**Protein content of extracellular vesicle fractions from mouse 4T1 breast cancer cells (1 to 178 of 5354)**

4T1 is a mouse triple-negative mammary carcinoma line. Conditioned medium was separated into several vesicle populations: small EVs, a large-EV pellet, a 2800 g pellet, blebbisomes and motile vesicles (MoVes). Blebbisomes are very large vesicles that themselves actively bleb. MoVes are 2–5 µm vesicles left behind when the trailing edge of a migrating mesenchymal-like cancer cell retracts, and are reported to carry genomic DNA and organelles such as mitochondria.

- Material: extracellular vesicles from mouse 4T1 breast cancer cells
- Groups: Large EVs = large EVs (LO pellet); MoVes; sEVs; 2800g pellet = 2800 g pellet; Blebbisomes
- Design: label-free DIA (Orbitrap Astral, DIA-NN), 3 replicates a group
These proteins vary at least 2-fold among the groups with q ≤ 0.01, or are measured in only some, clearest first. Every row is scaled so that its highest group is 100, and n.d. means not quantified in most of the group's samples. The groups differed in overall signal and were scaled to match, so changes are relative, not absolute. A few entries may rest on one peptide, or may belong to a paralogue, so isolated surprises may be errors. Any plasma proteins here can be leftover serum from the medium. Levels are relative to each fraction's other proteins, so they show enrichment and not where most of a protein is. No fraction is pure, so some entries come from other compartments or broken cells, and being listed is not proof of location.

- Dihydrolipoyl dehydrogenase, mitochondrial (Dld)	Large EVs = 2, MoVes = 100, sEVs = <1, 2800g pellet = 10, Blebbisomes = 14
- Aspartate aminotransferase, mitochondrial (Got2)	Large EVs = 2, MoVes = 100, sEVs = <1, 2800g pellet = 10, Blebbisomes = 17
- 10 kDa heat shock protein, mitochondrial (Hspe1)	Large EVs = 4, MoVes = 100, sEVs = <1, 2800g pellet = 17, Blebbisomes = 57
- Cytochrome b-c1 complex subunit 1, mitochondrial (Uqcrc1)	Large EVs = 7, MoVes = 100, sEVs = <1, 2800g pellet = 30, Blebbisomes = 44
- Thioredoxin-dependent peroxide reductase, mitochondrial (Prdx3)	Large EVs = 4, MoVes = 100, sEVs = <1, 2800g pellet = 16, Blebbisomes = 34
- Ornithine aminotransferase, mitochondrial (Oat)	Large EVs = 3, MoVes = 100, sEVs = <1, 2800g pellet = 12, Blebbisomes = 27
- Glutamate dehydrogenase 1, mitochondrial (Glud1)	Large EVs = 5, MoVes = 100, sEVs = <1, 2800g pellet = 25, Blebbisomes = 54
- Citrate synthase, mitochondrial (Cs)	Large EVs = 1, MoVes = 100, sEVs = <1, 2800g pellet = 6, Blebbisomes = 17
- Prohibitin 1 (Phb1)	Large EVs = 15, MoVes = 33, sEVs = <1, 2800g pellet = 79, Blebbisomes = 100
- 60 kDa heat shock protein, mitochondrial (Hspd1)	Large EVs = 14, MoVes = 50, sEVs = <1, 2800g pellet = 68, Blebbisomes = 100
- Superoxide dismutase [Mn], mitochondrial (Sod2)	Large EVs = 2, MoVes = 100, sEVs = <1, 2800g pellet = 12, Blebbisomes = 16
- Cytochrome b-c1 complex subunit 7 (Uqcrb)	Large EVs = 9, MoVes = 100, sEVs = <1, 2800g pellet = 45, Blebbisomes = 44
- Presequence protease, mitochondrial (Pitrm1)	Large EVs = 7, MoVes = 100, sEVs = <1, 2800g pellet = 32, Blebbisomes = 48
- Non-selective voltage-gated ion channel VDAC2 (Vdac2)	Large EVs = 8, MoVes = 100, sEVs = <1, 2800g pellet = 36, Blebbisomes = 49
- Endoplasmic reticulum chaperone BiP (Hspa5)	Large EVs = 5, MoVes = 100, sEVs = <1, 2800g pellet = 11, Blebbisomes = 12
- NADH-ubiquinone oxidoreductase 75 kDa subunit, mitochondrial (Ndufs1)	Large EVs = 6, MoVes = 100, sEVs = <1, 2800g pellet = 28, Blebbisomes = 48
- Glycerol-3-phosphate dehydrogenase, mitochondrial (Gpd2)	Large EVs = 11, MoVes = 100, sEVs = <1, 2800g pellet = 58, Blebbisomes = 49
- Prohibitin-2 (Phb2)	Large EVs = 16, MoVes = 43, sEVs = <1, 2800g pellet = 85, Blebbisomes = 100
- Heat shock protein 75 kDa, mitochondrial (Trap1)	Large EVs = 6, MoVes = 100, sEVs = <1, 2800g pellet = 13, Blebbisomes = 61
- Leucine-rich PPR motif-containing protein, mitochondrial (Lrpprc)	Large EVs = 4, MoVes = 100, sEVs = <1, 2800g pellet = 11, Blebbisomes = 60
- Isovaleryl-CoA dehydrogenase, mitochondrial (Ivd)	Large EVs = 3, MoVes = 100, sEVs = <1, 2800g pellet = 14, Blebbisomes = 19
- Hydroxyacyl-coenzyme A dehydrogenase, mitochondrial (Hadh)	Large EVs = 4, MoVes = 100, sEVs = <1, 2800g pellet = 21, Blebbisomes = 36
- Large ribosomal subunit protein bL12m (Mrpl12)	Large EVs = 7, MoVes = 100, sEVs = <1, 2800g pellet = 54, Blebbisomes = 89
- Malate dehydrogenase, mitochondrial (Mdh2)	Large EVs = 3, MoVes = 100, sEVs = <1, 2800g pellet = 15, Blebbisomes = 35
- Cytochrome c1, heme protein, mitochondrial (Cyc1)	Large EVs = 11, MoVes = 100, sEVs = <1, 2800g pellet = 64, Blebbisomes = 57
- ATP synthase F(1) complex catalytic subunit beta, mitochondrial (Atp5f1b)	Large EVs = 14, MoVes = 18, sEVs = <1, 2800g pellet = 64, Blebbisomes = 100
- Aconitate hydratase, mitochondrial (Aco2)	Large EVs = 7, MoVes = 100, sEVs = <1, 2800g pellet = 28, Blebbisomes = 47
- Succinate-semialdehyde dehydrogenase, mitochondrial (Aldh5a1)	Large EVs = 3, MoVes = 100, sEVs = <1, 2800g pellet = 19, Blebbisomes = 14
- Solute carrier family 25 member 3 (Slc25a3)	Large EVs = 9, MoVes = 100, sEVs = <1, 2800g pellet = 56, Blebbisomes = 73
- NAD(P) transhydrogenase, mitochondrial (Nnt)	Large EVs = 17, MoVes = 100, sEVs = <1, 2800g pellet = 97, Blebbisomes = 78
- Mitochondrial adenyl nucleotide antiporter SLC25A24 (Slc25a24)	Large EVs = 15, MoVes = 100, sEVs = <1, 2800g pellet = 88, Blebbisomes = 84
- Cytochrome b-c1 complex subunit Rieske, mitochondrial (Uqcrfs1)	Large EVs = 13, MoVes = 100, sEVs = <1, 2800g pellet = 69, Blebbisomes = 46
- Mesencephalic astrocyte-derived neurotrophic factor (Manf)	Large EVs = 2, MoVes = 100, sEVs = <1, 2800g pellet = 4, Blebbisomes = 13
- NADH dehydrogenase [ubiquinone] flavoprotein 1, mitochondrial (Ndufv1)	Large EVs = 5, MoVes = 100, sEVs = <1, 2800g pellet = 23, Blebbisomes = 49
- Non-selective voltage-gated ion channel VDAC1 (Vdac1)	Large EVs = 10, MoVes = 100, sEVs = <1, 2800g pellet = 49, Blebbisomes = 58
- Trifunctional enzyme subunit alpha, mitochondrial (Hadha)	Large EVs = 5, MoVes = 60, sEVs = <1, 2800g pellet = 8, Blebbisomes = 100
- Ubiquinone biosynthesis protein COQ9, mitochondrial (Coq9)	Large EVs = 4, MoVes = 100, sEVs = <1, 2800g pellet = 19, Blebbisomes = 28
- Calreticulin (Calr)	Large EVs = 4, MoVes = 100, sEVs = <1, 2800g pellet = 8, Blebbisomes = 16
- Cytochrome c oxidase subunit 4 isoform 1, mitochondrial (Cox4i1)	Large EVs = 16, MoVes = 100, sEVs = <1, 2800g pellet = 68, Blebbisomes = 85
- NADH dehydrogenase [ubiquinone] iron-sulfur protein 7, mitochondrial (Ndufs7)	Large EVs = 12, MoVes = 100, sEVs = <1, 2800g pellet = 69, Blebbisomes = 71
- ATP synthase F(1) complex subunit alpha, mitochondrial (Atp5f1a)	Large EVs = 21, MoVes = 17, sEVs = <1, 2800g pellet = 84, Blebbisomes = 100
- Complex I assembly factor ACAD9, mitochondrial (Acad9)	Large EVs = 8, MoVes = 100, sEVs = <1, 2800g pellet = 29, Blebbisomes = 64
- Dihydrolipoyllysine-residue succinyltransferase component of 2-oxoglutarate dehydrogenase complex, mitochondrial (Dlst)	Large EVs = 6, MoVes = 100, sEVs = <1, 2800g pellet = 28, Blebbisomes = 51
- Endoplasmic reticulum resident protein 29 (Erp29)	Large EVs = 6, MoVes = 100, sEVs = <1, 2800g pellet = 12, Blebbisomes = 20
- Non-selective voltage-gated ion channel VDAC3 (Vdac3)	Large EVs = 9, MoVes = 100, sEVs = <1, 2800g pellet = 41, Blebbisomes = 46
- Histone H1.2 (H1-2)	Large EVs = 7, MoVes = <1, sEVs = 100, 2800g pellet = 31, Blebbisomes = 2
- Isocitrate dehydrogenase [NAD] subunit alpha, mitochondrial (Idh3a)	Large EVs = 10, MoVes = 19, sEVs = <1, 2800g pellet = 33, Blebbisomes = 100
- Mitochondrial carrier homolog 2 (Mtch2)	Large EVs = 14, MoVes = 96, sEVs = <1, 2800g pellet = 69, Blebbisomes = 100
- NADH dehydrogenase [ubiquinone] iron-sulfur protein 3, mitochondrial (Ndufs3)	Large EVs = 12, MoVes = 100, sEVs = <1, 2800g pellet = 59, Blebbisomes = 68
- Protein disulfide-isomerase (P4hb)	Large EVs = 5, MoVes = 100, sEVs = <1, 2800g pellet = 12, Blebbisomes = 17
- Amine oxidase [flavin-containing] A (Maoa)	Large EVs = 11, MoVes = 100, sEVs = <1, 2800g pellet = 75, Blebbisomes = 53
- Glucosidase 2 subunit beta (Prkcsh)	Large EVs = 9, MoVes = 100, sEVs = <1, 2800g pellet = 22, Blebbisomes = 19
- NFU1 iron-sulfur cluster scaffold homolog, mitochondrial (Nfu1)	Large EVs = 4, MoVes = 100, sEVs = <1, 2800g pellet = 10, Blebbisomes = 49
- Protein disulfide-isomerase A4 (Pdia4)	Large EVs = 5, MoVes = 100, sEVs = <1, 2800g pellet = 12, Blebbisomes = 16
- Enoyl-CoA delta isomerase 1, mitochondrial (Eci1)	Large EVs = 9, MoVes = 100, sEVs = <1, 2800g pellet = 46, Blebbisomes = 62
- Stress-70 protein, mitochondrial (Hspa9)	Large EVs = 8, MoVes = 92, sEVs = <1, 2800g pellet = 20, Blebbisomes = 100
- ADP/ATP translocase 2 (Slc25a5)	Large EVs = 15, MoVes = 100, sEVs = <1, 2800g pellet = 78, Blebbisomes = 97
- ATP synthase peripheral stalk subunit d, mitochondrial (Atp5pd)	Large EVs = 18, MoVes = 75, sEVs = <1, 2800g pellet = 100, Blebbisomes = 93
- Sideroflexin-1 (Sfxn1)	Large EVs = 14, MoVes = 88, sEVs = <1, 2800g pellet = 100, Blebbisomes = 85
- ATP synthase peripheral stalk subunit b, mitochondrial (Atp5pb)	Large EVs = 18, MoVes = 73, sEVs = <1, 2800g pellet = 100, Blebbisomes = 80
- ATPase family AAA domain-containing protein 3A (Atad3a)	Large EVs = 14, MoVes = 68, sEVs = <1, 2800g pellet = 33, Blebbisomes = 100
- Histone H1.4 (H1-4)	Large EVs = 9, MoVes = <1, sEVs = 100, 2800g pellet = 36, Blebbisomes = 2
- Long-chain specific acyl-CoA dehydrogenase, mitochondrial (Acadl)	Large EVs = 12, MoVes = 100, sEVs = <1, 2800g pellet = 39, Blebbisomes = 74
- Trifunctional enzyme subunit beta, mitochondrial (Hadhb)	Large EVs = 6, MoVes = 56, sEVs = <1, 2800g pellet = 14, Blebbisomes = 100
- 2-oxoglutarate dehydrogenase complex component E1 (Ogdh)	Large EVs = 9, MoVes = 96, sEVs = <1, 2800g pellet = 37, Blebbisomes = 100
- NADH dehydrogenase [ubiquinone] 1 beta subcomplex subunit 5, mitochondrial (Ndufb5)	Large EVs = 11, MoVes = 100, sEVs = <1, 2800g pellet = 72, Blebbisomes = 61
- Small ribosomal subunit protein mS23 (Mrps23)	Large EVs = 7, MoVes = 100, sEVs = <1, 2800g pellet = 22, Blebbisomes = 79
- Immunoglobulin superfamily member 8 (Igsf8)	Large EVs = 1, MoVes = 1, sEVs = 100, 2800g pellet = 2, Blebbisomes = <1
- Complement component 1 Q subcomponent-binding protein, mitochondrial (C1qbp)	Large EVs = 3, MoVes = 100, sEVs = <1, 2800g pellet = 28, Blebbisomes = 36
- Small ribosomal subunit protein mS22 (Mrps22)	Large EVs = 5, MoVes = 100, sEVs = <1, 2800g pellet = 18, Blebbisomes = 57
- Cytochrome b-c1 complex subunit 2, mitochondrial (Uqcrc2)	Large EVs = 9, MoVes = 100, sEVs = <1, 2800g pellet = 41, Blebbisomes = 48
- Small ribosomal subunit protein uS15m (Mrps15)	Large EVs = 5, MoVes = 100, sEVs = <1, 2800g pellet = 20, Blebbisomes = 53
- Succinate dehydrogenase [ubiquinone] flavoprotein subunit, mitochondrial (Sdha)	Large EVs = 13, MoVes = 100, sEVs = <1, 2800g pellet = 64, Blebbisomes = 72
- Acetyl-CoA acetyltransferase, mitochondrial (Acat1)	Large EVs = 17, MoVes = 51, sEVs = <1, 2800g pellet = 100, Blebbisomes = 96
- Single-stranded DNA-binding protein, mitochondrial (Ssbp1)	Large EVs = 3, MoVes = 100, sEVs = <1, 2800g pellet = 8, Blebbisomes = 24
- Delta-1-pyrroline-5-carboxylate synthase (Aldh18a1)	Large EVs = 10, MoVes = 21, sEVs = <1, 2800g pellet = 24, Blebbisomes = 100
- NADH dehydrogenase [ubiquinone] iron-sulfur protein 2, mitochondrial (Ndufs2)	Large EVs = 12, MoVes = 100, sEVs = <1, 2800g pellet = 60, Blebbisomes = 76
- NADH-ubiquinone oxidoreductase chain 1 (Mtnd1)	Large EVs = 16, MoVes = 100, sEVs = <1, 2800g pellet = 67, Blebbisomes = 86
- Protein disulfide-isomerase A3 (Pdia3)	Large EVs = 6, MoVes = 100, sEVs = 1, 2800g pellet = 13, Blebbisomes = 16
- NADH dehydrogenase [ubiquinone] 1 beta subcomplex subunit 9 (Ndufb9)	Large EVs = 11, MoVes = 100, sEVs = <1, 2800g pellet = 46, Blebbisomes = 69
- Protein disulfide-isomerase A6 (Pdia6)	Large EVs = 7, MoVes = 100, sEVs = 1, 2800g pellet = 17, Blebbisomes = 19
- ADP/ATP translocase 1 (Slc25a4)	Large EVs = 20, MoVes = 97, sEVs = <1, 2800g pellet = 94, Blebbisomes = 100
- NADH dehydrogenase [ubiquinone] 1 beta subcomplex subunit 11, mitochondrial (Ndufb11)	Large EVs = 27, MoVes = 36, sEVs = <1, 2800g pellet = 100, Blebbisomes = 26
- Peptidyl-prolyl cis-trans isomerase B (Ppib)	Large EVs = 4, MoVes = 100, sEVs = 1, 2800g pellet = 8, Blebbisomes = 15
- Large ribosomal subunit protein mL65 (Mrps30)	Large EVs = 4, MoVes = 100, sEVs = <1, 2800g pellet = 16, Blebbisomes = 52
- Thioredoxin domain-containing protein 5 (Txndc5)	Large EVs = 5, MoVes = 100, sEVs = <1, 2800g pellet = 9, Blebbisomes = 19
- BOS complex subunit NOMO1 (Nomo1)	Large EVs = 11, MoVes = 100, sEVs = <1, 2800g pellet = 55, Blebbisomes = 27
- Mitochondrial import receptor subunit TOM40 homolog (Tomm40)	Large EVs = 9, MoVes = 100, sEVs = <1, 2800g pellet = 47, Blebbisomes = 52
- Sideroflexin-3 (Sfxn3)	Large EVs = 19, MoVes = 58, sEVs = <1, 2800g pellet = 100, Blebbisomes = 62
- Pyruvate dehydrogenase E1 component subunit alpha, somatic form, mitochondrial (Pdha1)	Large EVs = 12, MoVes = 32, sEVs = <1, 2800g pellet = 38, Blebbisomes = 100
- Cytochrome c oxidase subunit 6C (Cox6c)	Large EVs = 17, MoVes = 100, sEVs = <1, 2800g pellet = 84, Blebbisomes = 86
- NAD-dependent malic enzyme, mitochondrial (Me2)	Large EVs = 2, MoVes = 100, sEVs = <1, 2800g pellet = 10, Blebbisomes = 26
- Acyl-coenzyme A thioesterase 9, mitochondrial (Acot9)	Large EVs = 9, MoVes = 100, sEVs = <1, 2800g pellet = 54, Blebbisomes = 65
- Peptidyl-prolyl cis-trans isomerase FKBP9 (Fkbp9)	Large EVs = 4, MoVes = 100, sEVs = <1, 2800g pellet = 6, Blebbisomes = 11
- Large ribosomal subunit protein eL8 (Rpl7a)	Large EVs = 46, MoVes = 1, sEVs = 66, 2800g pellet = 100, Blebbisomes = 12
- MICOS complex subunit Mic27 (Apool)	Large EVs = 15, MoVes = 50, sEVs = <1, 2800g pellet = 100, Blebbisomes = 61
- Monofunctional C1-tetrahydrofolate synthase, mitochondrial (Mthfd1l)	Large EVs = 8, MoVes = 35, sEVs = <1, 2800g pellet = 15, Blebbisomes = 100
- Cytochrome b-c1 complex subunit 8 (Uqcrq)	Large EVs = 24, MoVes = 73, sEVs = <1, 2800g pellet = 70, Blebbisomes = 100
- Lon protease homolog, mitochondrial (Lonp1)	Large EVs = 15, MoVes = 41, sEVs = 1, 2800g pellet = 30, Blebbisomes = 100
- Aldehyde dehydrogenase, mitochondrial (Aldh2)	Large EVs = 16, MoVes = 100, sEVs = 1, 2800g pellet = 41, Blebbisomes = 99
- NADH dehydrogenase [ubiquinone] flavoprotein 2, mitochondrial (Ndufv2)	Large EVs = 4, MoVes = 100, sEVs = <1, 2800g pellet = 20, Blebbisomes = 46
- ATP synthase F(1) complex subunit delta, mitochondrial (Atp5f1d)	Large EVs = 15, MoVes = 75, sEVs = <1, 2800g pellet = 39, Blebbisomes = 100
- Cytochrome c oxidase subunit 2 (Mtco2)	Large EVs = 16, MoVes = 100, sEVs = <1, 2800g pellet = 91, Blebbisomes = 81
- ATP-binding cassette sub-family B member 10, mitochondrial (Abcb10)	Large EVs = 15, MoVes = 98, sEVs = <1, 2800g pellet = 100, Blebbisomes = 70
- Dolichyl-diphosphooligosaccharide--protein glycosyltransferase 48 kDa subunit (Ddost)	Large EVs = 12, MoVes = 100, sEVs = 1, 2800g pellet = 51, Blebbisomes = 33
- Mitochondrial-processing peptidase subunit beta (Pmpcb)	Large EVs = 11, MoVes = 100, sEVs = <1, 2800g pellet = 36, Blebbisomes = 98
- Cytochrome c oxidase subunit 7A2, mitochondrial (Cox7a2)	Large EVs = 16, MoVes = 96, sEVs = <1, 2800g pellet = 100, Blebbisomes = 77
- Histone H1.3 (H1-3)	Large EVs = 8, MoVes = <1, sEVs = 100, 2800g pellet = 40, Blebbisomes = <1
- NADH dehydrogenase [ubiquinone] 1 alpha subcomplex subunit 3 (Ndufa3)	Large EVs = 17, MoVes = 47, sEVs = <1, 2800g pellet = 53, Blebbisomes = 100
- ATP synthase F(0) complex subunit j, mitochondrial (Atp5mj)	Large EVs = 29, MoVes = 97, sEVs = <1, 2800g pellet = 100, Blebbisomes = 86
- NADH dehydrogenase [ubiquinone] 1 beta subcomplex subunit 4 (Ndufb4)	Large EVs = 21, MoVes = 97, sEVs = <1, 2800g pellet = 100, Blebbisomes = 100
- Galectin-3-binding protein (Lgals3bp)	Large EVs = 2, MoVes = 4, sEVs = 100, 2800g pellet = 2, Blebbisomes = <1
- Medium-chain specific acyl-CoA dehydrogenase, mitochondrial (Acadm)	Large EVs = 10, MoVes = 21, sEVs = <1, 2800g pellet = 22, Blebbisomes = 100
- Electrogenic aspartate/glutamate antiporter SLC25A12, mitochondrial (Slc25a12)	Large EVs = 15, MoVes = 20, sEVs = <1, 2800g pellet = 100, Blebbisomes = 54
- NADH dehydrogenase [ubiquinone] 1 beta subcomplex subunit 8, mitochondrial (Ndufb8)	Large EVs = 13, MoVes = 100, sEVs = <1, 2800g pellet = 84, Blebbisomes = 71
- Succinyl-CoA:3-ketoacid coenzyme A transferase 1, mitochondrial (Oxct1)	Large EVs = 7, MoVes = 100, sEVs = 1, 2800g pellet = 28, Blebbisomes = 46
- ATP synthase F(1) complex subunit gamma, mitochondrial (Atp5f1c)	Large EVs = 19, MoVes = 26, sEVs = <1, 2800g pellet = 67, Blebbisomes = 100
- Large ribosomal subunit protein mL39 (Mrpl39)	Large EVs = 5, MoVes = 100, sEVs = <1, 2800g pellet = 15, Blebbisomes = 68
- Mitochondrial glutamate carrier 1 (Slc25a22)	Large EVs = 8, MoVes = 49, sEVs = <1, 2800g pellet = 45, Blebbisomes = 100
- Peptidyl-prolyl cis-trans isomerase FKBP2 (Fkbp2)	Large EVs = 6, MoVes = 100, sEVs = <1, 2800g pellet = 13, Blebbisomes = 23
- Cytochrome c, somatic (Cycs)	Large EVs = 4, MoVes = 100, sEVs = 1, 2800g pellet = 4, Blebbisomes = 61
- ATP synthase F(0) complex subunit g, mitochondrial (Atp5mg)	Large EVs = 17, MoVes = 83, sEVs = <1, 2800g pellet = 100, Blebbisomes = 72
- Mitochondrial 2-oxoglutarate/malate carrier protein (Slc25a11)	Large EVs = 18, MoVes = 95, sEVs = 1, 2800g pellet = 100, Blebbisomes = 85
- ATP synthase F(0) complex subunit 8 (Mtatp8)	Large EVs = 24, MoVes = 49, sEVs = <1, 2800g pellet = 100, Blebbisomes = 92
- Succinate--CoA ligase [ADP/GDP-forming] subunit alpha, mitochondrial (Suclg1)	Large EVs = 12, MoVes = 34, sEVs = <1, 2800g pellet = 23, Blebbisomes = 100
- Cytochrome c oxidase subunit 7C, mitochondrial (Cox7c)	Large EVs = 16, MoVes = 81, sEVs = <1, 2800g pellet = 74, Blebbisomes = 100
- Succinate--CoA ligase [ADP-forming] subunit beta, mitochondrial (Sucla2)	Large EVs = 13, MoVes = 40, sEVs = <1, 2800g pellet = 24, Blebbisomes = 100
- Histidine--tRNA ligase, mitochondrial (Hars2)	Large EVs = 9, MoVes = 100, sEVs = <1, 2800g pellet = 37, Blebbisomes = 78
- ATP synthase F(0) complex subunit f, mitochondrial (Atp5mf)	Large EVs = 16, MoVes = 100, sEVs = <1, 2800g pellet = 81, Blebbisomes = 80
- Cytochrome c oxidase subunit NDUFA4 (Ndufa4)	Large EVs = 9, MoVes = 7, sEVs = 1, 2800g pellet = 41, Blebbisomes = 100
- Erlin-2 (Erlin2)	Large EVs = 15, MoVes = 100, sEVs = 1, 2800g pellet = 35, Blebbisomes = 38
- Small ribosomal subunit protein uS13 (Rps18)	Large EVs = 36, MoVes = <1, sEVs = 36, 2800g pellet = 100, Blebbisomes = 7
- Small ribosomal subunit protein eS4 (Rps4x)	Large EVs = 53, MoVes = 2, sEVs = 71, 2800g pellet = 100, Blebbisomes = 18
- Cytochrome b-c1 complex subunit 9 (Uqcr10)	Large EVs = 13, MoVes = 98, sEVs = <1, 2800g pellet = 71, Blebbisomes = 100
- Arrestin domain-containing protein 1 (Arrdc1)	Large EVs = <1, MoVes = 2, sEVs = 100, 2800g pellet = <1, Blebbisomes = <1
- Acylglycerol kinase, mitochondrial (Agk)	Large EVs = 10, MoVes = 32, sEVs = <1, 2800g pellet = 45, Blebbisomes = 100
- Mitochondrial import inner membrane translocase subunit TIM44 (Timm44)	Large EVs = 5, MoVes = 100, sEVs = <1, 2800g pellet = 12, Blebbisomes = 56
- NADH dehydrogenase [ubiquinone] 1 alpha subcomplex subunit 12 (Ndufa12)	Large EVs = 15, MoVes = 100, sEVs = 1, 2800g pellet = 80, Blebbisomes = 54
- Large ribosomal subunit protein eL13 (Rpl13)	Large EVs = 40, MoVes = 1, sEVs = 84, 2800g pellet = 100, Blebbisomes = 5
- NADH dehydrogenase [ubiquinone] 1 beta subcomplex subunit 10 (Ndufb10)	Large EVs = 9, MoVes = 100, sEVs = <1, 2800g pellet = 61, Blebbisomes = 49
- Histone H1.5 (H1-5)	Large EVs = 7, MoVes = <1, sEVs = 100, 2800g pellet = 29, Blebbisomes = 2
- Dolichyl-diphosphooligosaccharide--protein glycosyltransferase subunit 1 (Rpn1)	Large EVs = 25, MoVes = 100, sEVs = 2, 2800g pellet = 92, Blebbisomes = 58
- Small ribosomal subunit protein bS16m (Mrps16)	Large EVs = 6, MoVes = 100, sEVs = <1, 2800g pellet = 17, Blebbisomes = 67
- DnaJ homolog subfamily A member 3, mitochondrial (Dnaja3)	Large EVs = 11, MoVes = 62, sEVs = <1, 2800g pellet = 40, Blebbisomes = 100
- Protein NipSnap homolog 1 (Nipsnap1)	Large EVs = 17, MoVes = 71, sEVs = 1, 2800g pellet = 58, Blebbisomes = 100
- Large ribosomal subunit protein bL21m (Mrpl21)	Large EVs = 6, MoVes = 100, sEVs = 1, 2800g pellet = 16, Blebbisomes = 61
- FAST kinase domain-containing protein 2, mitochondrial (Fastkd2)	Large EVs = 4, MoVes = 100, sEVs = <1, 2800g pellet = 10, Blebbisomes = 61
- Phytanoyl-CoA hydroxylase-interacting protein (Phyhip)	Large EVs = 2, MoVes = 100, sEVs = <1, 2800g pellet = 16, Blebbisomes = 24
- ATP synthase peripheral stalk subunit OSCP, mitochondrial (Atp5po)	Large EVs = 19, MoVes = 49, sEVs = <1, 2800g pellet = 100, Blebbisomes = 87
- Serine hydrolase BPHL (Bphl)	Large EVs = 3, MoVes = 100, sEVs = 1, 2800g pellet = 13, Blebbisomes = 19
- Sorting and assembly machinery component 50 homolog (Samm50)	Large EVs = 10, MoVes = 100, sEVs = <1, 2800g pellet = 44, Blebbisomes = 74
- Small ribosomal subunit protein uS5 (Rps2)	Large EVs = 49, MoVes = 1, sEVs = 75, 2800g pellet = 100, Blebbisomes = 16
- Prostaglandin F2 receptor negative regulator (Ptgfrn)	Large EVs = 3, MoVes = 9, sEVs = 100, 2800g pellet = 3, Blebbisomes = 2
- Enoyl-[acyl-carrier-protein] reductase, mitochondrial (Mecr)	Large EVs = 6, MoVes = 100, sEVs = <1, 2800g pellet = 14, Blebbisomes = 47
- Succinate--CoA ligase [GDP-forming] subunit beta, mitochondrial (Suclg2)	Large EVs = 11, MoVes = 31, sEVs = <1, 2800g pellet = 18, Blebbisomes = 100
- Cytochrome b-c1 complex subunit 6, mitochondrial (Uqcrh)	Large EVs = 13, MoVes = 100, sEVs = <1, 2800g pellet = 75, Blebbisomes = 67
- Small ribosomal subunit protein eS25 (Rps25)	Large EVs = 33, MoVes = 1, sEVs = 42, 2800g pellet = 100, Blebbisomes = 9
- Neudesin (Nenf)	Large EVs = 4, MoVes = 100, sEVs = <1, 2800g pellet = 8, Blebbisomes = 18
- Large ribosomal subunit protein uL18m (Mrpl18)	Large EVs = 7, MoVes = 100, sEVs = <1, 2800g pellet = 35, Blebbisomes = 61
- Electrogenic aspartate/glutamate antiporter SLC25A13, mitochondrial (Slc25a13)	Large EVs = 17, MoVes = 40, sEVs = 1, 2800g pellet = 100, Blebbisomes = 56
- Protein canopy homolog 2 (Cnpy2)	Large EVs = 8, MoVes = 100, sEVs = 1, 2800g pellet = 17, Blebbisomes = 17
- Dolichyl-diphosphooligosaccharide--protein glycosyltransferase subunit STT3A (Stt3a)	Large EVs = 26, MoVes = 100, sEVs = 2, 2800g pellet = 80, Blebbisomes = 66
- LRP chaperone MESD (Mesd)	Large EVs = 6, MoVes = 100, sEVs = 1, 2800g pellet = 11, Blebbisomes = 18
- Murinoglobulin-1 (Mug1)	Large EVs = 2, MoVes = 26, sEVs = 100, 2800g pellet = <1, Blebbisomes = 7
- Glutaminase kidney isoform, mitochondrial (Gls)	Large EVs = 6, MoVes = 100, sEVs = <1, 2800g pellet = 15, Blebbisomes = 88
- Large ribosomal subunit protein uL24 (Rpl26)	Large EVs = 53, MoVes = 2, sEVs = 100, 2800g pellet = 91, Blebbisomes = 12
- Mitochondrial proton/calcium exchanger protein (Letm1)	Large EVs = 7, MoVes = 100, sEVs = <1, 2800g pellet = 41, Blebbisomes = 58
- Hexokinase-1 (Hk1)	Large EVs = 20, MoVes = 40, sEVs = 2, 2800g pellet = 100, Blebbisomes = 27
- MICOS complex subunit Mic60 (Immt)	Large EVs = 12, MoVes = 8, sEVs = <1, 2800g pellet = 56, Blebbisomes = 100
- Dolichyl-diphosphooligosaccharide--protein glycosyltransferase subunit 2 (Rpn2)	Large EVs = 25, MoVes = 100, sEVs = 1, 2800g pellet = 86, Blebbisomes = 59
- Protein NipSnap homolog 2 (Nipsnap2)	Large EVs = 14, MoVes = 84, sEVs = <1, 2800g pellet = 42, Blebbisomes = 100
- Persulfide dioxygenase ETHE1, mitochondrial (Ethe1)	Large EVs = 6, MoVes = 100, sEVs = 1, 2800g pellet = 18, Blebbisomes = 37
- Fumarate hydratase, mitochondrial (Fh)	Large EVs = 10, MoVes = 100, sEVs = 2, 2800g pellet = 44, Blebbisomes = 49
- Malectin (Mlec)	Large EVs = 18, MoVes = 100, sEVs = 2, 2800g pellet = 66, Blebbisomes = 28
- Small ribosomal subunit protein mS26 (Mrps26)	Large EVs = 5, MoVes = 100, sEVs = <1, 2800g pellet = 21, Blebbisomes = 46
- Elongation factor Tu, mitochondrial (Tufm)	Large EVs = 9, MoVes = 16, sEVs = 1, 2800g pellet = 14, Blebbisomes = 100
- Small ribosomal subunit protein uS9m (Mrps9)	Large EVs = 4, MoVes = 100, sEVs = <1, 2800g pellet = 15, Blebbisomes = 61
- Myeloid-derived growth factor (Mydgf)	Large EVs = 4, MoVes = 100, sEVs = <1, 2800g pellet = 7, Blebbisomes = 12

The rows that vary most are mitochondrial matrix and inner-membrane proteins, including TCA-cycle enzymes (Cs, Mdh2, Aco2), complex III subunits and the Hspd1/Hspe1 chaperonin. Most of them peak in MoVes and are barely detected in small EVs, while prohibitins and Atp5f1b peak in blebbisomes. These fractions come from differential centrifugation and may overlap in content.